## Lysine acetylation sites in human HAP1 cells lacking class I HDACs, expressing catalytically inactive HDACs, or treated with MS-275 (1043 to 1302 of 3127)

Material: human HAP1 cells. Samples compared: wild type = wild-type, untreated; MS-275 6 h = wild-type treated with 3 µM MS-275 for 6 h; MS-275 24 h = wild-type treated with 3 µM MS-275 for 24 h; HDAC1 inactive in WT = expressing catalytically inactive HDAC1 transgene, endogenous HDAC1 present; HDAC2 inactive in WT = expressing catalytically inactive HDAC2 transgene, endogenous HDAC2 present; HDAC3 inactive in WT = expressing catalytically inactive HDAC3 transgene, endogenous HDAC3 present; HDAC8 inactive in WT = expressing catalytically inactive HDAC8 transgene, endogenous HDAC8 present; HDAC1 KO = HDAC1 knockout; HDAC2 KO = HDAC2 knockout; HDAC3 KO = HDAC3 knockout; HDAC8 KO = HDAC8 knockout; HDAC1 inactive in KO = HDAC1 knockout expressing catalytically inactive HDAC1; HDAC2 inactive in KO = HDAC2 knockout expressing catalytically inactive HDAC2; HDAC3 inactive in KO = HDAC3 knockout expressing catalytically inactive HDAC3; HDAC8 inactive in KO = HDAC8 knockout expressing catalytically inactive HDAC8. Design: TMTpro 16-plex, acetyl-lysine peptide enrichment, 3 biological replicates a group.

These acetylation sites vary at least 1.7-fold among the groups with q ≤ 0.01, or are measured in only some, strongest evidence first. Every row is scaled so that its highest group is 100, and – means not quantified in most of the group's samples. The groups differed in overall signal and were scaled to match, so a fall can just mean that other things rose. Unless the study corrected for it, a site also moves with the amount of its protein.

Gene,Site,Protein id,wild type,MS-275 6 h,MS-275 24 h,HDAC1 inactive in WT,HDAC2 inactive in WT,HDAC3 inactive in WT,HDAC8 inactive in WT,HDAC1 KO,HDAC2 KO,HDAC3 KO,HDAC8 KO,HDAC1 inactive in KO,HDAC2 inactive in KO,HDAC3 inactive in KO,HDAC8 inactive in KO
LLPH,K61,Q9BRT6,49,48,56,48,56,70,50,55,44,87,56,56,55,100,67
TOP2A,K1459,P11388,58,67,100,77,66,72,49,55,45,72,47,63,92,92,69
RSL1D1,K448,O76021,57,61,69,53,53,90,46,60,53,91,54,52,67,100,67
CTTN,K87,Q14247,58,55,50,49,53,68,54,50,43,84,50,47,58,100,65
GNL2,K303,Q13823,54,55,64,50,52,65,56,67,53,97,57,52,65,100,70
AFF4,K863,Q9UHB7,45,57,100,72,62,48,45,40,40,40,40,55,77,50,50
CALD1,K655,Q05682,69,74,68,47,57,90,69,100,83,60,72,60,66,59,82
PGK1,K272,P00558,100,91,94,83,73,62,79,72,87,55,65,88,50,50,65
SMARCC1,K854,Q92922,51,41,35,53,51,70,56,39,39,87,47,55,66,100,59
CTTN,K309,Q14247,73,66,58,57,56,77,65,56,44,97,54,48,62,100,78
STAT3,K290,P40763,88,85,100,86,92,63,84,76,85,55,78,69,74,60,71
DDX21,K668,Q9NR30,57,53,53,49,52,70,55,57,53,89,56,51,53,100,59
CYC1,K318,P08574,66,74,62,64,60,59,80,76,100,51,67,79,52,42,51
ARID1A,K1795,O14497,49,45,42,52,51,100,66,45,52,91,60,72,56,88,59
MLLT1,K298,Q03111,43,52,100,79,64,45,44,36,33,33,39,74,90,48,48
ZMYM3,K439,Q14202,61,62,55,59,58,64,61,61,60,100,58,65,54,97,61
MEF2A,K498,Q02078,67,53,49,66,64,43,38,42,38,28,42,67,100,36,51
SDHB,K55,P21912,70,80,73,74,77,61,83,83,100,48,72,95,77,51,79
MYH10,K1241,P35580,55,56,52,66,59,63,61,65,61,100,76,63,69,99,62
TPD52,K180,P55327,90,96,100,84,88,76,94,78,92,56,87,78,69,56,68
SDHB,K233,P21912,72,77,66,77,85,64,82,89,100,58,80,86,94,54,73
DARS1,K40,P14868,66,68,73,82,68,62,64,69,69,51,65,100,66,41,74
NSUN5,K144,Q96P11,64,64,52,50,51,71,61,71,62,100,67,61,57,99,62
ARHGDIA,K141,P52565,85,86,78,93,100,74,94,79,86,60,79,85,80,57,71
RB1,K65,P06400,78,73,68,90,94,68,83,76,93,54,88,89,100,52,71
CKB,K265,P12277,83,87,89,98,89,65,100,75,82,53,85,84,77,49,78
CTTN,K272,Q14247,89,81,77,77,81,84,76,62,64,42,59,67,100,61,72
VPS35,K685,Q96QK1,88,86,82,91,90,81,97,85,100,56,92,99,94,57,72
AGL,K1482,P35573,96,97,99,94,100,64,98,85,92,56,89,88,86,50,75
RANBP2,K1522,P49792,55,65,54,51,55,75,54,63,59,100,58,50,62,89,72
MAML3,K190,Q96JK9,60,49,63,97,96,70,46,38,52,49,48,100,97,55,48
PEG10,K286,Q86TG7,72,77,84,44,50,71,54,100,52,70,84,54,56,61,70
FLNA,K781,P21333,59,55,60,60,55,65,61,100,84,67,99,89,63,63,86
EIF4B,K586,P23588,82,80,63,58,50,95,52,53,42,98,55,40,71,100,76
RB1,K289,P06400,78,72,78,98,100,71,83,80,95,56,86,95,100,55,75
SHMT1,K98,P34896,78,77,66,81,82,64,81,72,81,48,79,77,100,45,58
GTSE1,K254,Q9NYZ3,69,56,63,63,69,85,58,50,36,85,49,53,63,100,65
PCYOX1,K284,Q9UHG3,55,56,61,51,54,57,77,79,78,100,87,68,64,90,84
WDR3,K330,Q9UNX4,65,69,81,66,62,99,51,68,58,94,58,64,70,100,71
MPP7,K245,Q5T2T1,68,69,86,78,96,71,86,70,79,69,56,96,100,69,74
ANKRD11,K33,Q6UB99,56,51,42,56,51,100,47,50,43,39,55,54,60,94,63
RBMS1,K204,P29558,67,64,70,57,59,82,64,65,52,100,75,55,74,89,78
YAP1,K280,P46937,61,52,34,47,40,61,43,54,37,100,61,43,72,95,48
RPS15,K72,P62841,61,62,67,67,59,70,60,58,63,57,63,100,54,50,82
CREBZF,K312,Q9NS37,61,38,33,54,56,100,52,54,55,96,55,46,45,90,56
KAT6A,K355,Q92794,47,66,95,83,78,54,49,44,47,39,47,81,100,50,57
UNG,K49,P13051,51,58,32,46,50,62,49,50,40,100,51,48,67,86,68
POGLUT3,K152,Q7Z4H8,69,71,59,69,75,70,86,88,100,59,87,84,87,59,54
DDX52,K576,Q9Y2R4,60,57,50,47,56,66,62,65,56,100,65,57,51,93,61
ZMYM3,K561,Q14202,55,59,46,51,56,64,60,68,66,100,71,58,53,89,67
LLPH,K67,Q9BRT6,56,53,52,51,60,69,55,62,50,91,64,57,60,100,68
EMG1,K154,Q92979,69,75,62,59,60,80,68,69,68,100,66,57,58,94,63
NDUFS6,K38,O75380,55,67,58,53,73,53,77,86,100,53,72,80,63,45,78
MYH10,K1619,P35580,48,50,55,50,49,100,50,53,71,70,60,45,53,69,52
EEF1A2,K165,Q05639,100,98,83,82,75,97,87,90,65,91,72,55,62,65,50
NNT,K956,Q13423,56,59,50,46,51,51,100,61,73,43,57,62,57,42,51
VDAC3,K109,Q9Y277,70,76,69,69,71,60,82,84,100,53,83,82,69,51,68
UBA1,K980,P22314,81,79,79,75,76,59,84,71,100,50,71,67,55,43,71
BMS1,K1028,Q14692,52,51,55,54,54,66,57,66,59,100,55,53,51,90,60
VBP1,K59,P61758,91,96,94,93,86,65,87,97,100,63,85,85,82,56,78
ETFDH,K590,Q16134,80,78,82,90,94,71,97,73,96,55,77,100,95,61,74
AASS,K522,Q9UDR5,66,65,72,71,76,61,74,69,83,61,71,100,76,51,62
DDX17,K109,Q92841,50,81,100,62,59,64,48,53,60,84,52,75,79,84,66
YAP1,K97,P46937,55,49,54,50,48,68,48,53,40,100,58,48,65,95,55
SC5D,K289,O75845,58,60,63,50,52,57,100,68,67,65,75,55,52,71,88
DDB2,K146,Q92466,68,61,56,77,85,44,54,54,100,41,45,97,78,47,69
H1-3,K33,P16402,66,59,72,64,63,100,52,35,33,36,37,35,45,38,38
EYA3,K13,Q99504,65,66,74,66,61,85,49,50,44,100,49,53,83,97,65
ITPA,K56,Q9BY32,93,97,78,81,85,78,100,79,87,50,79,77,71,54,69
G6PD,K95,P11413,64,64,72,62,59,55,71,91,100,66,89,82,62,58,82
ZRANB2,K168,O95218,53,51,53,69,60,71,53,55,57,56,58,100,70,57,76
NCOA6,K2009,Q14686,53,80,76,76,70,64,41,43,36,61,43,72,100,83,57
SFPQ,K703,P23246,46,61,100,61,55,66,37,43,43,66,37,61,85,78,54
HMBS,K157,P08397,80,77,79,77,74,58,72,68,82,48,67,71,67,44,100
RBM17,K332,Q96I25,54,55,55,53,59,72,59,61,57,100,63,62,62,93,66
PSME1,K190,Q06323,82,83,83,100,92,74,82,66,98,57,76,84,84,55,64
PNPT1,K62,Q8TCS8,77,58,62,57,48,80,46,46,38,86,54,50,79,100,61
ARHGEF10,K619,O15013,77,69,100,86,85,58,62,71,68,53,74,81,98,55,69
HMGB2,K8,P26583,57,56,51,77,67,60,54,49,62,45,50,100,60,46,57
S100A6,K26,P06703,82,79,90,50,62,60,100,66,72,75,93,72,49,71,47
HSPA9,K567,P38646,61,65,70,61,52,84,55,60,51,81,55,52,59,100,55
PDLIM1,K246,O00151,74,79,75,89,93,66,63,62,67,53,62,72,100,56,60
UAP1,K152,Q16222,99,100,94,99,87,64,93,76,91,53,72,79,83,58,63
CPT2,K433,P23786,84,80,80,89,83,51,86,75,100,54,79,89,69,49,56
NOLC1,K342,Q14978,61,63,76,52,46,81,49,55,48,85,52,59,73,100,69
CMBL,K227,Q96DG6,90,83,85,100,94,65,76,67,86,51,71,88,75,54,60
BRWD3,K1538,Q6RI45,39,57,100,66,63,66,38,37,41,57,39,70,79,64,59
TRIAP1,K42,O43715,93,94,75,80,94,68,80,96,100,52,85,91,79,57,85
AKR1B1,K86,P15121,86,89,83,100,81,52,80,77,86,43,70,88,77,49,64
EPS15,K788,P42566,70,66,73,58,47,100,49,45,41,93,43,43,49,98,60
PCGF2,K234,P35227,51,47,44,44,38,53,39,46,39,93,48,63,68,100,59
RNF150,K107,Q9ULK6,62,71,63,69,72,66,72,63,75,43,53,91,100,46,62
FMR1,K353,Q06787,82,74,88,67,66,46,85,76,100,47,70,81,51,42,70
FLNA,K1162,P21333,58,57,60,59,57,66,64,97,76,80,100,92,71,76,92
FDFT1,K138,P37268,60,69,64,52,57,66,63,74,59,100,66,55,52,91,58
PXN,K362,P49023,55,54,67,55,53,64,54,52,47,94,53,51,58,100,62
USP9X,K2301,Q93008,66,57,70,55,57,69,77,62,60,100,61,51,47,78,54
NCOR2,K959,Q9Y618,46,57,64,51,50,72,48,44,47,45,43,49,56,100,52
PTGR3,K209,Q8N4Q0,69,71,72,95,89,60,86,62,85,59,66,100,86,55,54
H2AC21,K125,Q8IUE6,76,76,64,80,71,58,67,78,82,48,64,100,66,51,75
PNISR,K367,Q8TF01,59,63,74,55,41,99,49,71,60,85,50,60,72,100,80
ID1,K20,P41134,61,66,55,64,59,55,34,56,28,71,47,41,100,79,51
MRPL58,K124,Q14197,70,69,67,56,87,60,82,100,88,65,94,95,76,63,84
PPAN,K435,Q9NQ55,64,59,53,48,53,73,48,63,51,89,64,49,46,100,62
HSPA1A,K71,P0DMV8,98,99,100,84,84,67,87,76,81,48,81,70,69,46,72
LYSMD2,K110,Q8IV50,76,80,64,82,88,59,76,79,100,43,77,74,67,47,67
SMARCB1,K70,Q12824,59,49,48,66,72,53,56,51,54,32,52,77,100,45,64
SORD,K63,Q00796,100,91,85,94,94,67,94,71,84,54,66,79,76,50,70
DHCR24,K459,Q15392,61,65,66,56,62,68,75,73,63,100,70,63,62,95,67
POU5F1,K128,Q01860,74,65,97,93,87,63,63,47,61,59,46,100,92,59,66
ACADVL,K372,P49748,70,74,76,78,68,51,73,75,100,48,65,78,73,46,51
CTSA,K383,P10619,57,65,58,57,56,50,100,65,78,59,65,64,62,53,57
ACSL3,K507,O95573,51,49,81,57,61,83,51,63,59,100,68,63,61,87,67
PUM3,K87,Q15397,61,61,100,57,52,74,49,59,46,76,54,51,65,84,65
RPS25,K14,P62851,91,81,77,62,69,83,66,68,49,89,58,41,70,89,100
TCOF1,K1064,Q13428,65,79,100,69,59,80,52,63,59,95,61,71,85,100,73
MYH10,K547,P35580,46,54,47,53,51,51,56,55,59,100,75,51,56,87,58
ARHGDIA,K105,P52565,88,90,83,100,94,73,100,84,98,54,87,84,75,50,70
TRIM9,K206,Q9C026,72,66,95,100,87,72,57,50,72,45,46,54,51,49,55
H2BC18,K21,Q5QNW6,55,49,100,76,58,70,52,39,36,42,45,66,67,45,51
CCT4,K29,P50991,62,66,65,61,45,71,56,62,66,54,56,100,52,48,70
NOLC1,K197,Q14978,55,70,100,53,50,82,48,58,50,90,48,57,77,98,65
C8orf33,K69,Q9H7E9,69,70,100,76,62,75,50,42,37,72,43,52,61,71,55
THRAP3,K711,Q9Y2W1,58,64,53,65,56,68,68,63,70,63,54,100,65,81,71
DDX24,K835,Q9GZR7,59,53,63,56,57,73,52,60,46,90,61,57,49,100,73
DDX39B,K32,Q13838,55,59,62,56,44,90,51,76,83,100,52,71,62,93,97
TAX1BP1,K549,Q86VP1,61,54,74,54,82,71,61,74,75,60,75,100,98,59,72
G3BP1,K376,Q13283,57,58,58,55,46,72,42,45,32,84,48,44,55,100,62
GTF2I,K378,P78347,67,68,48,64,69,62,73,91,100,61,81,78,78,59,78
AIFM1,K255,O95831,76,87,71,70,79,59,88,76,100,56,74,81,60,52,70
HNRNPK,K21,P61978,67,54,35,58,53,77,55,58,46,91,59,51,72,100,74
ACSL3,K96,O95573,58,62,98,59,58,82,57,82,70,100,81,62,57,84,68
MITF,K128,O75030,46,48,64,50,64,72,76,53,49,68,54,62,100,88,59
ACSL4,K354,O60488,60,62,83,67,70,57,63,55,61,94,55,64,61,100,58
BMS1,K333,Q14692,60,61,52,49,58,77,58,66,67,100,63,61,54,95,65
TMEM41B,K182,Q5BJD5,60,68,79,53,54,65,60,75,70,100,67,56,50,88,57
RRS1,K253,Q15050,67,66,63,48,59,66,60,67,67,99,70,63,60,100,60
RSL1D1,K140,O76021,58,58,52,45,60,75,56,65,63,100,64,47,47,94,63
RAI1,K77,Q7Z5J4,49,70,65,72,67,95,42,44,43,88,42,63,95,100,52
SNX3,K158,O60493,93,100,91,82,75,75,85,86,87,81,80,74,78,85,49
VDAC3,K163,Q9Y277,73,77,70,65,73,56,86,88,100,52,78,74,64,48,70
SDHA,K615,P31040,76,85,80,79,79,52,78,84,100,54,70,77,89,53,71
VPS35,K38,Q96QK1,85,83,73,88,87,67,100,80,93,51,90,94,82,55,71
AFF1,K569,P51825,50,67,100,63,57,48,36,40,36,35,43,57,74,46,47
PJA1,K212,Q8NG27,62,55,45,65,56,82,58,52,40,97,58,46,49,100,64
OAT,K155,P04181,90,97,100,91,68,51,81,78,89,42,64,75,58,49,71
GNL3,K242,Q9BVP2,54,51,53,48,57,76,55,54,48,86,50,51,51,100,61
SMARCA4,K1450,P51532,56,78,100,82,75,72,53,44,51,68,47,81,95,75,59
PBRM1,K904,Q86U86,44,46,34,40,47,51,69,55,99,78,100,48,55,49,43
MYH10,K1256,P35580,61,60,57,64,56,57,62,64,67,100,79,76,65,99,78
GTF2I,K192,P78347,65,71,48,64,68,56,75,78,100,49,71,78,68,49,66
PLS3,K611,P13797,85,88,92,72,73,89,100,77,75,92,80,97,48,74,90
MRPL57,K99,Q9BQC6,67,70,68,61,73,55,87,100,96,54,84,84,73,50,78
SEPTIN9,K320,Q9UHD8,56,57,59,59,63,59,49,70,65,100,66,58,60,85,74
NAT10,K256,Q9H0A0,60,59,57,57,58,88,63,69,65,99,63,60,61,100,72
GNL3,K253,Q9BVP2,61,58,62,60,66,76,58,63,57,93,65,65,68,100,69
FSCN1,K464,Q16658,75,78,100,77,72,67,62,62,46,83,75,66,58,73,69
PDLIM1,K256,O00151,77,72,80,89,90,66,71,63,70,54,58,88,100,62,66
HNRNPAB,K86,Q99729,57,60,52,54,58,66,63,63,68,100,66,63,55,85,59
NDUFA2,K64,O43678,62,65,59,66,84,57,88,82,83,55,80,100,78,59,67
MARCKS,K165,P29966,80,79,79,92,79,89,100,50,73,59,53,97,91,60,52
CECR2,K1288,Q9BXF3,57,50,47,55,54,67,65,45,37,95,49,72,70,100,67
SOX2,K95,P48431,61,65,100,66,65,60,60,55,69,55,53,69,71,50,57
SEPHS2,K391,Q99611,65,66,78,57,60,66,64,60,60,79,55,68,46,100,58
ZMYM3,K1273,Q14202,54,75,65,66,65,79,40,47,45,96,44,68,74,100,58
CTSZ,K166,Q9UBR2,57,54,46,60,65,59,68,59,64,88,60,65,49,100,62
DNAJB4,K13,Q9UDY4,74,76,65,48,51,87,61,76,47,88,100,46,47,76,70
GGH,K212,Q92820,63,69,75,71,73,59,73,82,100,53,73,98,97,52,61
EMP2,K126,P54851,75,75,74,73,73,55,81,77,100,40,63,89,80,46,66
RIF1,K1738,Q5UIP0,51,49,52,52,59,76,57,58,50,98,61,59,63,100,61
AIFM1,K244,O95831,87,88,84,83,83,69,100,86,99,57,82,100,62,61,77
RRM1,K590,P23921,100,97,82,99,97,74,96,94,98,59,89,94,85,57,82
H1-3,K188,P16402,40,44,100,52,50,68,30,30,28,38,32,42,46,40,37
ITPA,K172,Q9BY32,99,100,91,95,88,73,96,85,93,58,84,82,72,51,78
NUP50,K127,Q9UKX7,58,51,42,49,46,69,52,53,45,89,49,51,59,100,60
PLS3,K471,P13797,89,94,100,79,74,85,92,84,73,100,85,77,53,87,88
RRBP1,K598,Q9P2E9,69,68,97,60,56,67,56,67,58,100,64,51,67,97,78
CDK5RAP3,K440,Q96JB5,63,71,75,77,88,52,74,77,100,57,73,85,78,56,69
AHSA1,K194,O95433,79,86,100,81,60,68,51,48,38,67,40,55,66,67,58
UAP1L1,K359,Q3KQV9,74,66,74,67,80,100,94,49,39,90,62,56,71,86,57
CBX1,K79,P83916,59,61,66,70,66,74,64,54,63,100,49,78,82,88,58
KAT6A,K350,Q92794,42,61,100,68,69,52,41,44,42,38,45,70,90,50,51
APAF1,K679,O14727,84,85,88,100,98,72,98,84,93,55,88,92,94,58,77
SNX17,K435,Q15036,72,65,53,50,44,70,47,55,32,100,46,37,50,84,56
KLC2,K439,Q9H0B6,90,73,74,91,100,70,93,78,84,54,83,86,88,60,74
NIPBL,K1082,Q6KC79,62,49,39,57,52,94,61,45,47,86,70,54,59,100,76
BRD4,K1250,O60885,61,53,39,52,50,61,56,52,43,87,53,52,57,100,56
TES,K193,Q9UGI8,65,68,100,65,79,94,59,54,54,90,70,68,81,85,62
HNRNPAB,K101,Q99729,63,62,56,62,62,72,65,69,68,100,69,66,64,99,63
NCOA5,K304,Q9HCD5,67,69,65,65,75,47,79,88,100,45,82,95,61,49,66
MYO5A,K567,Q9Y4I1,77,72,72,78,75,71,100,60,72,52,66,75,69,56,68
NDRG3,K286,Q9UGV2,82,85,74,96,100,59,84,80,91,55,83,97,90,54,68
ZFAND5,K183,O76080,80,91,86,52,58,100,81,74,45,59,94,60,57,75,59
RAB8B,K128,Q92930,60,60,58,45,52,41,68,90,79,52,100,56,42,40,70
CFL2,K30,Q9Y281,78,83,100,86,79,64,81,78,83,49,85,99,73,51,75
PHF19,K554,Q5T6S3,79,74,55,68,76,87,74,90,80,89,84,78,84,100,79
CDKN1B,K165,P46527,58,80,66,94,84,65,52,49,68,42,42,75,100,53,57
GNL3L,K327,Q9NVN8,61,56,61,61,60,65,59,64,50,88,63,58,59,100,63
MSN,K79,P26038,72,83,66,83,83,68,77,77,86,100,81,67,43,88,62
CCNB1,K10,P14635,71,65,79,65,59,76,53,56,41,80,53,44,65,100,74
SRRM2,K1020,Q9UQ35,73,68,50,64,70,74,77,85,85,100,77,75,75,89,75
ZMYM3,K640,Q14202,64,65,47,49,59,63,62,70,65,100,68,63,55,94,64
NAA50,K155,Q9GZZ1,64,78,100,74,70,79,55,62,59,62,59,71,60,52,61
PBK,K64,Q96KB5,84,75,65,93,97,64,68,65,65,44,72,73,100,48,67
IGF2BP1,K228,Q9NZI8,69,68,66,57,57,82,67,76,67,100,87,53,57,94,72
ZDBF2,K892,Q9HCK1,48,42,38,37,50,76,68,35,46,100,39,56,73,87,40
DNAJB1,K35,P25685,76,83,76,70,65,98,76,81,72,97,93,49,63,100,74
CENPF,K2779,P49454,65,50,49,70,77,71,64,49,41,69,52,70,93,100,74
ALDH18A1,K643,P54886,64,75,100,72,69,52,67,75,81,52,65,78,67,49,65
AKAP12,K614,Q02952,68,60,76,48,50,100,57,62,37,56,83,43,56,59,82
ATN1,K46,P54259,54,73,47,64,53,62,48,42,33,66,44,48,56,100,57
TBX5,K339,Q99593,81,71,40,100,84,61,72,51,51,40,44,86,77,41,65
B4GALNT1,K524,Q00973,64,64,96,81,92,53,70,83,88,50,63,100,97,52,53
FSCN1,K353,Q16658,70,72,91,82,69,71,58,64,52,100,83,63,64,91,72
DPYSL2,K254,Q16555,94,70,71,100,83,54,75,74,75,44,75,86,73,50,57
PFKM,K615,P08237,98,92,94,100,89,90,98,89,95,55,100,77,87,51,82
PTTG1,K73,O95997,81,75,81,91,83,61,47,56,36,62,49,62,100,68,72
ARID3A,K291,Q99856,54,54,67,55,55,66,56,68,54,100,74,59,63,88,70
PPP1R14B,K146,Q96C90,71,92,72,87,80,70,45,48,46,47,44,71,100,47,56
PRRC2C,K2877,Q9Y520,66,60,68,59,57,79,49,49,39,98,47,43,79,100,64
RSL1D1,K109,O76021,61,64,59,49,58,77,63,79,72,96,72,60,54,100,74
RSL1D1,K188,O76021,66,65,63,59,61,72,65,77,69,100,74,60,54,94,72
HS1BP3,K337,Q53T59,56,51,57,65,70,64,78,42,39,79,53,45,73,100,63
AURKB,K168,Q96GD4,61,63,66,61,58,74,65,68,51,100,66,61,52,100,69
CEP97,K516,Q8IW35,77,65,60,67,58,100,41,67,43,100,70,50,95,74,75
LAMP2,K59,P13473,72,79,79,74,86,65,93,86,100,48,70,91,80,51,88
AAGAB,K290,Q6PD74,94,78,73,62,59,85,64,58,39,100,56,42,67,100,72
HNRNPL,K455,P14866,60,60,51,64,69,76,69,68,69,100,71,75,73,94,74
FHL1,K164,Q13642,61,57,91,100,92,43,73,51,74,43,56,87,60,48,41
ABCD3,K50,P28288,72,70,78,67,76,51,75,74,100,46,64,83,78,48,60
LRRC40,K33,Q9H9A6,91,85,76,93,100,79,85,82,84,54,95,79,69,55,76
TOP1,K191,P11387,57,64,66,61,57,69,58,62,68,62,52,100,70,65,83
NOP56,K396,O00567,57,58,54,53,55,67,59,67,63,100,64,54,56,89,65
CSTB,K30,P04080,85,88,88,69,69,70,100,72,80,64,86,58,55,57,62
IGF2BP1,K223,Q9NZI8,66,65,61,54,55,73,63,80,62,97,100,54,59,82,81
SLIRP,K106,Q9GZT3,59,67,72,62,53,79,63,64,65,71,59,100,59,76,83
PAWR,K136,Q96IZ0,72,74,92,60,53,100,50,59,48,96,53,50,69,100,73
GTF2I,K744,P78347,70,71,45,66,72,66,78,77,100,60,87,77,64,51,66
ICE1,K499,Q9Y2F5,68,59,43,55,52,81,52,59,48,93,57,46,66,100,69
HMBS,K74,P08397,71,54,56,67,66,52,50,41,38,41,45,57,69,46,100
NT5DC3,K287,Q86UY8,61,66,100,67,66,55,55,67,66,58,65,70,69,58,63
CBX2,K145,Q14781,48,55,100,71,58,59,48,39,41,71,42,62,84,66,51
RANBP2,K1985,P49792,61,54,48,49,48,75,48,50,43,88,46,44,52,100,62
SMARCC1,K592,Q92922,59,53,54,62,61,80,62,50,53,98,61,69,69,100,71
PQBP1,K116,O60828,68,71,47,52,53,85,56,62,47,93,55,54,56,100,66
CANX,K398,P27824,52,57,59,53,55,57,66,72,74,100,72,64,58,85,65
STAT3,K370,P40763,89,95,100,84,89,63,99,77,83,51,83,80,76,60,70
SMCHD1,K1798,A6NHR9,52,60,100,72,74,67,49,46,48,60,46,75,96,69,59
TLE3,K232,Q04726,61,62,70,82,59,100,43,36,35,63,44,54,56,76,61
SFPQ,K518,P23246,56,57,59,68,60,65,61,62,65,62,61,100,69,66,75
LUZP1,K650,Q86V48,66,63,83,61,57,74,71,74,54,100,75,66,64,93,77
GTPBP4,K111,Q9BZE4,61,64,61,55,58,72,69,73,69,100,67,57,65,97,69
NIPBL,K565,Q6KC79,76,62,33,66,66,89,61,67,62,84,77,63,84,100,76
GNPDA1,K50,P46926,57,57,55,51,51,38,100,48,62,52,53,44,44,50,40
CECR2,K1037,Q9BXF3,60,54,58,58,52,67,62,42,39,100,52,56,70,100,62
NDUFV1,K64,P49821,61,66,65,58,83,62,97,93,100,69,86,93,74,66,80
DICER1,K1019,Q9UPY3,57,66,100,65,62,65,52,62,55,52,65,58,62,59,66
CD59,K63,P13987,93,94,82,87,86,82,99,93,100,57,83,94,86,56,78
SMC2,K892,O95347,93,95,100,99,93,69,90,87,94,62,88,83,81,54,75
SYNRG,K744,Q9UMZ2,88,78,62,62,59,100,57,61,42,92,57,41,65,88,74